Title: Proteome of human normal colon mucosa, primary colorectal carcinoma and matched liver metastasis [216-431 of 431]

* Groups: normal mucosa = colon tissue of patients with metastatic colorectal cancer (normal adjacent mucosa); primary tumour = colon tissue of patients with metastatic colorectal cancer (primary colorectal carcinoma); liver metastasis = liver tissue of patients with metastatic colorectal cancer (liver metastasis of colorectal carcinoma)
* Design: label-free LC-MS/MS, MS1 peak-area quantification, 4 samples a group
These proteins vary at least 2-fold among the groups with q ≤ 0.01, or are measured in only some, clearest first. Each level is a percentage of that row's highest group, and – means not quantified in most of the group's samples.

* VAPA – Vesicle-associated membrane protein-associated protein A  normal mucosa = 100, primary tumour = 39, liver metastasis = 46
* ARL6IP5 – PRA1 family protein 3  normal mucosa = 100, primary tumour = 27, liver metastasis = 37
* IGHV1-18 – Immunoglobulin heavy variable 1-18  normal mucosa = 100, primary tumour = 22, liver metastasis = 31
* CD9 – CD9 antigen  normal mucosa = 100, primary tumour = 30, liver metastasis = 49
* P4HA2 – Prolyl 4-hydroxylase subunit alpha-2  normal mucosa = 31, primary tumour = 72, liver metastasis = 100
* SERPINA7 – Thyroxine-binding globulin  normal mucosa = 100, primary tumour = 29, liver metastasis = 46
* ITGB4 – Integrin beta-4  normal mucosa = 100, primary tumour = 30, liver metastasis = 73
* GGH – Gamma-glutamyl hydrolase  normal mucosa = 24, primary tumour = 100, liver metastasis = 81
* GARS1 – Glycine--tRNA ligase  normal mucosa = 41, primary tumour = 69, liver metastasis = 100
* RAB11B – Ras-related protein Rab-11B  normal mucosa = 100, primary tumour = 27, liver metastasis = 58
* ADD3 – Gamma-adducin  normal mucosa = 100, primary tumour = 39, liver metastasis = 35
* GNAI2 – Guanine nucleotide-binding protein G(i) subunit alpha-2  normal mucosa = 100, primary tumour = 31, liver metastasis = 36
* C7 – Complement component C7  normal mucosa = 95, primary tumour = 31, liver metastasis = 100
* CP – Ceruloplasmin  normal mucosa = 100, primary tumour = 31, liver metastasis = 51
* RENBP – N-acylglucosamine 2-epimerase  normal mucosa = 100, primary tumour = 36, liver metastasis = 45
* EMG1 – Ribosomal RNA small subunit methyltransferase NEP1  normal mucosa = 44, primary tumour = 93, liver metastasis = 100
* OLFML3 – Olfactomedin-like protein 3  normal mucosa = 100, primary tumour = 27, liver metastasis = 31
* TJP2 – Tight junction protein 2  normal mucosa = 35, primary tumour = 79, liver metastasis = 100
* ANXA3 – Annexin A3  normal mucosa = 28, primary tumour = 81, liver metastasis = 100
* TF – Serotransferrin  normal mucosa = 100, primary tumour = 31, liver metastasis = 45
* CPNE1 – Copine-1  normal mucosa = 43, primary tumour = 100, liver metastasis = 94
* NDUFV1 – NADH dehydrogenase [ubiquinone] flavoprotein 1, mitochondrial  normal mucosa = 100, primary tumour = 51, liver metastasis = 40
* RAB15 – Ras-related protein Rab-15  normal mucosa = 100, primary tumour = 29, liver metastasis = 45
* POLR1C – DNA-directed RNA polymerases I and III subunit RPAC1  normal mucosa = 40, primary tumour = 100, liver metastasis = 95
* FHL3 – Four and a half LIM domains protein 3  normal mucosa = 32, primary tumour = 98, liver metastasis = 100
* POFUT1 – GDP-fucose protein O-fucosyltransferase 1  normal mucosa = 33, primary tumour = 93, liver metastasis = 100
* SERPIND1 – Heparin cofactor 2  normal mucosa = 100, primary tumour = 33, liver metastasis = 65
* ATL3 – Atlastin-3  normal mucosa = 100, primary tumour = 31, liver metastasis = 35
* ZC3H15 – Zinc finger CCCH domain-containing protein 15  normal mucosa = 47, primary tumour = 97, liver metastasis = 100
* NOP2 – 28S rRNA (cytosine(4447)-C(5))-methyltransferase  normal mucosa = 39, primary tumour = 98, liver metastasis = 100
* AFM – Afamin  normal mucosa = 100, primary tumour = 31, liver metastasis = 56
* GAR1 – H/ACA ribonucleoprotein complex subunit 1  normal mucosa = 41, primary tumour = 100, liver metastasis = 96
* PPM1G – Protein phosphatase 1G  normal mucosa = 36, primary tumour = 100, liver metastasis = 100
* AP2A2 – AP-2 complex subunit alpha-2  normal mucosa = 100, primary tumour = 37, liver metastasis = 36
* NDRG2 – Protein NDRG2  normal mucosa = 100, primary tumour = 36, liver metastasis = 43
* AKR1B1 – Aldo-keto reductase family 1 member B1  normal mucosa = 100, primary tumour = 47, liver metastasis = 38
* CAPN5 – Calpain-5  normal mucosa = 100, primary tumour = 40, liver metastasis = 38
* IGKV3-15 – Immunoglobulin kappa variable 3-15  normal mucosa = 100, primary tumour = 29, liver metastasis = 40
* ANPEP – Aminopeptidase N  normal mucosa = 100, primary tumour = 26, liver metastasis = 34
* APOE – Apolipoprotein E  normal mucosa = 66, primary tumour = 32, liver metastasis = 100
* ZZEF1 – Zinc finger ZZ-type and EF-hand domain-containing protein 1  normal mucosa = 100, primary tumour = 29, liver metastasis = 33
* P0DOX5 – Immunoglobulin gamma-1 heavy chain  normal mucosa = 100, primary tumour = 33, liver metastasis = 53
* MYO1D – Unconventional myosin-Id  normal mucosa = 100, primary tumour = 43, liver metastasis = 40
* AMBP – Protein AMBP  normal mucosa = 100, primary tumour = 31, liver metastasis = 55
* VCAN – Versican core protein  normal mucosa = 30, primary tumour = 100, liver metastasis = 100
* AGPAT5 – 1-acyl-sn-glycerol-3-phosphate acyltransferase epsilon  normal mucosa = 100, primary tumour = 28, liver metastasis = 30
* VIM – Vimentin  normal mucosa = 100, primary tumour = 42, liver metastasis = 42
* SORD – Sorbitol dehydrogenase  normal mucosa = 42, primary tumour = 68, liver metastasis = 100
* ERGIC1 – Endoplasmic reticulum-Golgi intermediate compartment protein 1  normal mucosa = 100, primary tumour = 32, liver metastasis = 55
* PTPRC – Receptor-type tyrosine-protein phosphatase C  normal mucosa = 100, primary tumour = 45, liver metastasis = 30
* ITGA1 – Integrin alpha-1  normal mucosa = 100, primary tumour = 39, liver metastasis = 47
* PYCR1 – Pyrroline-5-carboxylate reductase 1, mitochondrial  normal mucosa = 29, primary tumour = 100, liver metastasis = 89
* PMPCA – Mitochondrial-processing peptidase subunit alpha  normal mucosa = 46, primary tumour = 100, liver metastasis = 100
* NDUFA10 – NADH dehydrogenase [ubiquinone] 1 alpha subcomplex subunit 10, mitochondrial  normal mucosa = 100, primary tumour = 56, liver metastasis = 39
* SQOR – Sulfide:quinone oxidoreductase, mitochondrial  normal mucosa = 100, primary tumour = 34, liver metastasis = 42
* GSTM3 – Glutathione S-transferase Mu 3  normal mucosa = 100, primary tumour = 33, liver metastasis = 30
* COL15A1 – Collagen alpha-1(XV) chain  normal mucosa = 100, primary tumour = 35, liver metastasis = 30
* GC – Vitamin D-binding protein  normal mucosa = 100, primary tumour = 35, liver metastasis = 59
* GPNMB – Transmembrane glycoprotein NMB  normal mucosa = 100, primary tumour = 29, liver metastasis = 57
* ATP5MF – ATP synthase F(0) complex subunit f, mitochondrial  normal mucosa = 100, primary tumour = 47, liver metastasis = 47
* IMP3 – U3 small nucleolar ribonucleoprotein protein IMP3  normal mucosa = 37, primary tumour = 100, liver metastasis = 73
* ERO1A – ERO1-like protein alpha  normal mucosa = 29, primary tumour = 58, liver metastasis = 100
* GATM – Glycine amidinotransferase, mitochondrial  normal mucosa = 100, primary tumour = 34, liver metastasis = 79
* ALAD – Delta-aminolevulinic acid dehydratase  normal mucosa = 100, primary tumour = 32, liver metastasis = 45
* DHRS7 – Dehydrogenase/reductase SDR family member 7  normal mucosa = 100, primary tumour = 30, liver metastasis = 48
* MAOA – Amine oxidase [flavin-containing] A  normal mucosa = 100, primary tumour = 33, liver metastasis = 42
* HSPA2 – Heat shock-related 70 kDa protein 2  normal mucosa = 100, primary tumour = 43, liver metastasis = 36
* CYB5B – Cytochrome b5 type B  normal mucosa = 32, primary tumour = 55, liver metastasis = 100
* S100A4 – Protein S100-A4  normal mucosa = 100, primary tumour = 39, liver metastasis = 38
* PKP2 – Plakophilin-2  normal mucosa = 100, primary tumour = 39, liver metastasis = 52
* SERPING1 – Plasma protease C1 inhibitor  normal mucosa = 100, primary tumour = 36, liver metastasis = 58
* POLDIP2 – Polymerase delta-interacting protein 2  normal mucosa = 34, primary tumour = 87, liver metastasis = 100
* EBNA1BP2 – Probable rRNA-processing protein EBP2  normal mucosa = 36, primary tumour = 100, liver metastasis = 94
* PON1 – Serum paraoxonase/arylesterase 1  normal mucosa = 100, primary tumour = 35, liver metastasis = 61
* RAB11FIP1 – Rab11 family-interacting protein 1  normal mucosa = 39, primary tumour = 100, liver metastasis = 91
* TXNDC5 – Thioredoxin domain-containing protein 5  normal mucosa = 100, primary tumour = 49, liver metastasis = 36
* SPCS2 – Signal peptidase complex subunit 2  normal mucosa = 100, primary tumour = 47, liver metastasis = 35
* CBX3 – Chromobox protein homolog 3  normal mucosa = 35, primary tumour = 82, liver metastasis = 100
* C5 – Complement C5  normal mucosa = 62, primary tumour = 34, liver metastasis = 100
* EPCAM – Epithelial cell adhesion molecule  normal mucosa = 100, primary tumour = 43, liver metastasis = 50
* UGP2 – UTP--glucose-1-phosphate uridylyltransferase  normal mucosa = 100, primary tumour = 35, liver metastasis = 57
* PLOD3 – Multifunctional procollagen lysine hydroxylase and glycosyltransferase LH3  normal mucosa = 34, primary tumour = 86, liver metastasis = 100
* FLNA – Filamin-A  normal mucosa = 100, primary tumour = 53, liver metastasis = 33
* CAT – Catalase  normal mucosa = 100, primary tumour = 44, liver metastasis = 37
* BLVRB – Flavin reductase (NADPH)  normal mucosa = 100, primary tumour = 36, liver metastasis = 44
* IGHG2 – Immunoglobulin heavy constant gamma 2  normal mucosa = 100, primary tumour = 34, liver metastasis = 59
* SUGT1 – Protein SGT1 homolog  normal mucosa = 36, primary tumour = 100, liver metastasis = 85
* EFEMP1 – EGF-containing fibulin-like extracellular matrix protein 1  normal mucosa = 33, primary tumour = 100, liver metastasis = 82
* HPX – Hemopexin  normal mucosa = 100, primary tumour = 36, liver metastasis = 52
* IGHV3-7 – Immunoglobulin heavy variable 3-7  normal mucosa = 100, primary tumour = 31, liver metastasis = 32
* GALNT7 – N-acetylgalactosaminyltransferase 7  normal mucosa = 100, primary tumour = 36, liver metastasis = 37
* GMPPB – Mannose-1-phosphate guanylyltransferase catalytic subunit beta  normal mucosa = 100, primary tumour = 60, liver metastasis = 43
* CUL4A – Cullin-4A  normal mucosa = 43, primary tumour = 99, liver metastasis = 100
* CEBPZ – CCAAT/enhancer-binding protein zeta  normal mucosa = 41, primary tumour = 100, liver metastasis = 95
* KNG1 – Kininogen-1  normal mucosa = 100, primary tumour = 36, liver metastasis = 51
* REEP5 – Receptor expression-enhancing protein 5  normal mucosa = 100, primary tumour = 33, liver metastasis = 41
* SPCS3 – Signal peptidase complex subunit 3  normal mucosa = 100, primary tumour = 47, liver metastasis = 39
* APMAP – Adipocyte plasma membrane-associated protein  normal mucosa = 44, primary tumour = 77, liver metastasis = 100
* MSI2 – RNA-binding protein Musashi homolog 2  normal mucosa = 41, primary tumour = 100, liver metastasis = 92
* CD47 – Leukocyte surface antigen CD47  normal mucosa = 100, primary tumour = 37, liver metastasis = 36
* ALDH1A3 – Retinaldehyde dehydrogenase 3  normal mucosa = 40, primary tumour = 100, liver metastasis = 35
* VBP1 – Prefoldin subunit 3  normal mucosa = 34, primary tumour = 100, liver metastasis = 82
* RRS1 – Ribosome biogenesis regulatory protein homolog  normal mucosa = 40, primary tumour = 100, liver metastasis = 74
* ADD1 – Alpha-adducin  normal mucosa = 100, primary tumour = 48, liver metastasis = 42
* ITGA2 – Integrin alpha-2  normal mucosa = 40, primary tumour = 46, liver metastasis = 100
* PLD3 – 5'-3' exonuclease PLD3  normal mucosa = 100, primary tumour = 40, liver metastasis = 42
* MPI – Mannose-6-phosphate isomerase  normal mucosa = 100, primary tumour = 42, liver metastasis = 41
* SHMT1 – Serine hydroxymethyltransferase, cytosolic  normal mucosa = 100, primary tumour = 39, liver metastasis = 67
* LYPLAL1 – Lysophospholipase-like protein 1  normal mucosa = 39, primary tumour = 70, liver metastasis = 100
* PGM1 – Phosphoglucomutase-1  normal mucosa = 100, primary tumour = 40, liver metastasis = 37
* GSN – Gelsolin  normal mucosa = 100, primary tumour = 46, liver metastasis = 49
* STX7 – Syntaxin-7  normal mucosa = 100, primary tumour = 39, liver metastasis = 52
* SIAE – Sialate O-acetylesterase  normal mucosa = 100, primary tumour = 40, liver metastasis = 43
* GHITM – Growth hormone-inducible transmembrane protein  normal mucosa = 100, primary tumour = 42, liver metastasis = 58
* UCHL3 – Ubiquitin carboxyl-terminal hydrolase isozyme L3  normal mucosa = 39, primary tumour = 93, liver metastasis = 100
* SPIN1 – Spindlin-1  normal mucosa = 35, primary tumour = 100, liver metastasis = 81
* CYP27A1 – Sterol 26-hydroxylase, mitochondrial  normal mucosa = 100, primary tumour = 40, liver metastasis = 67
* NCOA5 – Nuclear receptor coactivator 5  normal mucosa = 44, primary tumour = 100, liver metastasis = 86
* AHCY – Adenosylhomocysteinase  normal mucosa = 46, primary tumour = 98, liver metastasis = 100
* SERPINA3 – Alpha-1-antichymotrypsin  normal mucosa = 100, primary tumour = 40, liver metastasis = 74
* LLGL2 – LLGL scribble cell polarity complex component 2  normal mucosa = 100, primary tumour = 48, liver metastasis = 38
* PLG – Plasminogen  normal mucosa = 62, primary tumour = 34, liver metastasis = 100
* PDCD11 – Protein RRP5 homolog  normal mucosa = 46, primary tumour = 81, liver metastasis = 100
* ETFDH – Electron transfer flavoprotein-ubiquinone oxidoreductase, mitochondrial  normal mucosa = 100, primary tumour = 43, liver metastasis = 63
* PRKAR1A – cAMP-dependent protein kinase type I-alpha regulatory subunit  normal mucosa = 100, primary tumour = 49, liver metastasis = 45
* SH3PXD2B – SH3 and PX domain-containing protein 2B  normal mucosa = 36, primary tumour = 100, liver metastasis = 90
* NAP1L1 – Nucleosome assembly protein 1-like 1  normal mucosa = 44, primary tumour = 100, liver metastasis = 76
* NCKAP1L – Nck-associated protein 1-like  normal mucosa = 100, primary tumour = 39, liver metastasis = 43
* MAP2K2 – Dual specificity mitogen-activated protein kinase kinase 2  normal mucosa = 100, primary tumour = 44, liver metastasis = 58
* C9 – Complement component C9  normal mucosa = 49, primary tumour = 36, liver metastasis = 100
* P4HA1 – Prolyl 4-hydroxylase subunit alpha-1  normal mucosa = 39, primary tumour = 70, liver metastasis = 100
* PPA1 – Inorganic pyrophosphatase  normal mucosa = 37, primary tumour = 77, liver metastasis = 100
* STXBP1 – Syntaxin-binding protein 1  normal mucosa = 100, primary tumour = 50, liver metastasis = 42
* NSUN2 – RNA cytosine C(5)-methyltransferase NSUN2  normal mucosa = 44, primary tumour = 75, liver metastasis = 100
* ABCD3 – ATP-binding cassette sub-family D member 3  normal mucosa = 100, primary tumour = 41, liver metastasis = 59
* GPD1L – Glycerol-3-phosphate dehydrogenase 1-like protein  normal mucosa = 100, primary tumour = 43, liver metastasis = 39
* GTF2F2 – General transcription factor IIF subunit 2  normal mucosa = 37, primary tumour = 100, liver metastasis = 69
* VCL – Vinculin  normal mucosa = 100, primary tumour = 50, liver metastasis = 38
* TSR1 – Pre-rRNA-processing protein TSR1 homolog  normal mucosa = 46, primary tumour = 97, liver metastasis = 100
* PFDN4 – Prefoldin subunit 4  normal mucosa = 37, primary tumour = 100, liver metastasis = 79
* TECR – Very-long-chain enoyl-CoA reductase  normal mucosa = 100, primary tumour = 40, liver metastasis = 59
* AGL – Glycogen debranching enzyme  normal mucosa = 100, primary tumour = 41, liver metastasis = 56
* XRCC4 – DNA repair protein XRCC4  normal mucosa = 43, primary tumour = 100, liver metastasis = 94
* CLIP2 – CAP-Gly domain-containing linker protein 2  normal mucosa = 41, primary tumour = 86, liver metastasis = 100
* LYAR – Cell growth-regulating nucleolar protein  normal mucosa = 38, primary tumour = 53, liver metastasis = 100
* ANXA1 – Annexin A1  normal mucosa = 100, primary tumour = 55, liver metastasis = 48
* BDH2 – 3-hydroxybutyrate dehydrogenase type 2  normal mucosa = 100, primary tumour = 43, liver metastasis = 52
* PARVA – Alpha-parvin  normal mucosa = 100, primary tumour = 51, liver metastasis = 37
* FBP1 – Fructose-1,6-bisphosphatase 1  normal mucosa = 51, primary tumour = 42, liver metastasis = 100
* NAA50 – N-alpha-acetyltransferase 50  normal mucosa = 50, primary tumour = 100, liver metastasis = 79
* RRM2 – Ribonucleoside-diphosphate reductase subunit M2  normal mucosa = 38, primary tumour = 100, liver metastasis = 67
* MT-CO2 – Cytochrome c oxidase subunit 2  normal mucosa = 100, primary tumour = 41, liver metastasis = 48
* CAMK2D – Calcium/calmodulin-dependent protein kinase type II subunit delta  normal mucosa = 100, primary tumour = 43, liver metastasis = 51
* C3 – Complement C3  normal mucosa = 100, primary tumour = 39, liver metastasis = 72
* GGCT – Gamma-glutamylcyclotransferase  normal mucosa = 38, primary tumour = 68, liver metastasis = 100
* SHMT2 – Serine hydroxymethyltransferase, mitochondrial  normal mucosa = 39, primary tumour = 79, liver metastasis = 100
* GCLC – Glutamate--cysteine ligase catalytic subunit  normal mucosa = 100, primary tumour = 48, liver metastasis = 68
* NIFK – MKI67 FHA domain-interacting nucleolar phosphoprotein  normal mucosa = 45, primary tumour = 100, liver metastasis = 78
* DDX52 – Probable ATP-dependent RNA helicase DDX52  normal mucosa = 49, primary tumour = 86, liver metastasis = 100
* NDUFS1 – NADH-ubiquinone oxidoreductase 75 kDa subunit, mitochondrial  normal mucosa = 100, primary tumour = 59, liver metastasis = 50
* PLXNB2 – Plexin-B2  normal mucosa = 100, primary tumour = 43, liver metastasis = 49
* PWP2 – Periodic tryptophan protein 2 homolog  normal mucosa = 41, primary tumour = 82, liver metastasis = 100
* IRF2BP2 – Interferon regulatory factor 2-binding protein 2  normal mucosa = 46, primary tumour = 100, liver metastasis = 78
* RBM28 – RNA-binding protein 28  normal mucosa = 43, primary tumour = 100, liver metastasis = 97
* PCYOX1 – Prenylcysteine oxidase 1  normal mucosa = 100, primary tumour = 45, liver metastasis = 47
* TRMT112 – Multifunctional methyltransferase subunit TRM112-like protein  normal mucosa = 48, primary tumour = 100, liver metastasis = 82
* SLC25A11 – Mitochondrial 2-oxoglutarate/malate carrier protein  normal mucosa = 100, primary tumour = 45, liver metastasis = 55
* C1QB – Complement C1q subcomponent subunit B  normal mucosa = 92, primary tumour = 41, liver metastasis = 100
* UBA2 – SUMO-activating enzyme subunit 2  normal mucosa = 49, primary tumour = 82, liver metastasis = 100
* EHHADH – Peroxisomal bifunctional enzyme  normal mucosa = 100, primary tumour = 41, liver metastasis = 46
* TLN2 – Talin-2  normal mucosa = 100, primary tumour = 48, liver metastasis = 47
* ACADM – Medium-chain specific acyl-CoA dehydrogenase, mitochondrial  normal mucosa = 100, primary tumour = 44, liver metastasis = 44
* HSPG2 – Basement membrane-specific heparan sulfate proteoglycan core protein  normal mucosa = 100, primary tumour = 41, liver metastasis = 50
* EIF6 – Eukaryotic translation initiation factor 6  normal mucosa = 44, primary tumour = 92, liver metastasis = 100
* CIAPIN1 – Anamorsin  normal mucosa = 47, primary tumour = 86, liver metastasis = 100
* CARS2 – Probable cysteine--tRNA ligase, mitochondrial  normal mucosa = 50, primary tumour = 82, liver metastasis = 100
* VPS13C – Intermembrane lipid transfer protein VPS13C  normal mucosa = 100, primary tumour = 45, liver metastasis = 49
* LMAN2 – Vesicular integral-membrane protein VIP36  normal mucosa = 100, primary tumour = 45, liver metastasis = 56
* EPB41 – Protein 4.1  normal mucosa = 100, primary tumour = 47, liver metastasis = 46
* C1QC – Complement C1q subcomponent subunit C  normal mucosa = 92, primary tumour = 45, liver metastasis = 100
* MRTO4 – mRNA turnover protein 4 homolog  normal mucosa = 43, primary tumour = 100, liver metastasis = 87
* BZW2 – Basic leucine zipper and W2 domain-containing protein 2  normal mucosa = 46, primary tumour = 72, liver metastasis = 100
* SNRPF – Small nuclear ribonucleoprotein F  normal mucosa = 46, primary tumour = 80, liver metastasis = 100
* DNAJA3 – DnaJ homolog subfamily A member 3, mitochondrial  normal mucosa = 41, primary tumour = 80, liver metastasis = 100
* ISOC1 – Isochorismatase domain-containing protein 1  normal mucosa = 100, primary tumour = 47, liver metastasis = 56
* PAFAH1B3 – Platelet-activating factor acetylhydrolase IB subunit alpha1  normal mucosa = 47, primary tumour = 90, liver metastasis = 100
* FLOT1 – Flotillin-1  normal mucosa = 100, primary tumour = 46, liver metastasis = 43
* SSB – Lupus La protein  normal mucosa = 50, primary tumour = 90, liver metastasis = 100
* PYGB – Glycogen phosphorylase, brain form  normal mucosa = 46, primary tumour = 44, liver metastasis = 100
* PUM1 – Pumilio homolog 1  normal mucosa = 46, primary tumour = 100, liver metastasis = 84
* GRB2 – Growth factor receptor-bound protein 2  normal mucosa = 96, primary tumour = 45, liver metastasis = 100
* CSTF1 – Cleavage stimulation factor subunit 1  normal mucosa = 47, primary tumour = 100, liver metastasis = 94
* STIM1 – Stromal interaction molecule 1  normal mucosa = 100, primary tumour = 56, liver metastasis = 43
* FAM162A – Protein FAM162A  normal mucosa = 100, primary tumour = 45, liver metastasis = 60
* TUBA4A – Tubulin alpha-4A chain  normal mucosa = 46, primary tumour = 70, liver metastasis = 100
* DPYSL2 – Dihydropyrimidinase-related protein 2  normal mucosa = 100, primary tumour = 58, liver metastasis = 48
* TMCO1 – Calcium load-activated calcium channel  normal mucosa = 46, primary tumour = 52, liver metastasis = 100
* BYSL – Bystin  normal mucosa = 46, primary tumour = 91, liver metastasis = 100
* CCDC22 – Coiled-coil domain-containing protein 22  normal mucosa = 100, primary tumour = 65, liver metastasis = 45
* ME2 – NAD-dependent malic enzyme, mitochondrial  normal mucosa = 100, primary tumour = 60, liver metastasis = 49
* PDLIM4 – PDZ and LIM domain protein 4  normal mucosa = 90, primary tumour = 100, liver metastasis = 48
* APPL1 – DCC-interacting protein 13-alpha  normal mucosa = 100, primary tumour = 86, liver metastasis = 46
* AFG3L2 – Mitochondrial inner membrane m-AAA protease component AFG3L2  normal mucosa = 100, primary tumour = 48, liver metastasis = 68
* PRKCA – Protein kinase C alpha type  normal mucosa = 100, primary tumour = 68, liver metastasis = 46
* TARS2 – Threonine--tRNA ligase, mitochondrial  normal mucosa = 49, primary tumour = 79, liver metastasis = 100
* MAPRE1 – Microtubule-associated protein RP/EB family member 1  normal mucosa = 49, primary tumour = 100, liver metastasis = 89
* NAA10 – N-alpha-acetyltransferase 10  normal mucosa = 46, primary tumour = 100, liver metastasis = 69
* SF3B2 – Splicing factor 3B subunit 2  normal mucosa = 48, primary tumour = 100, liver metastasis = 90
* LACTB2 – Endoribonuclease LACTB2  normal mucosa = 48, primary tumour = 100, liver metastasis = 85
* APOD – Apolipoprotein D  normal mucosa = 100, primary tumour = 48, liver metastasis = 64
* RYDEN – Repressor of yield of DENV protein  normal mucosa = 100, primary tumour = 55, liver metastasis = 47
* ANKFY1 – Rabankyrin-5  normal mucosa = 100, primary tumour = 50, liver metastasis = 50
* SACM1L – Phosphatidylinositol-3-phosphatase SAC1  normal mucosa = 100, primary tumour = 50, liver metastasis = 53
* NUDT19 – Acyl-coenzyme A diphosphatase NUDT19  normal mucosa = 48, primary tumour = 77, liver metastasis = 100
* LARP1 – La-related protein 1  normal mucosa = 50, primary tumour = 82, liver metastasis = 100
* NDUFB10 – NADH dehydrogenase [ubiquinone] 1 beta subcomplex subunit 10  normal mucosa = 100, primary tumour = 68, liver metastasis = 49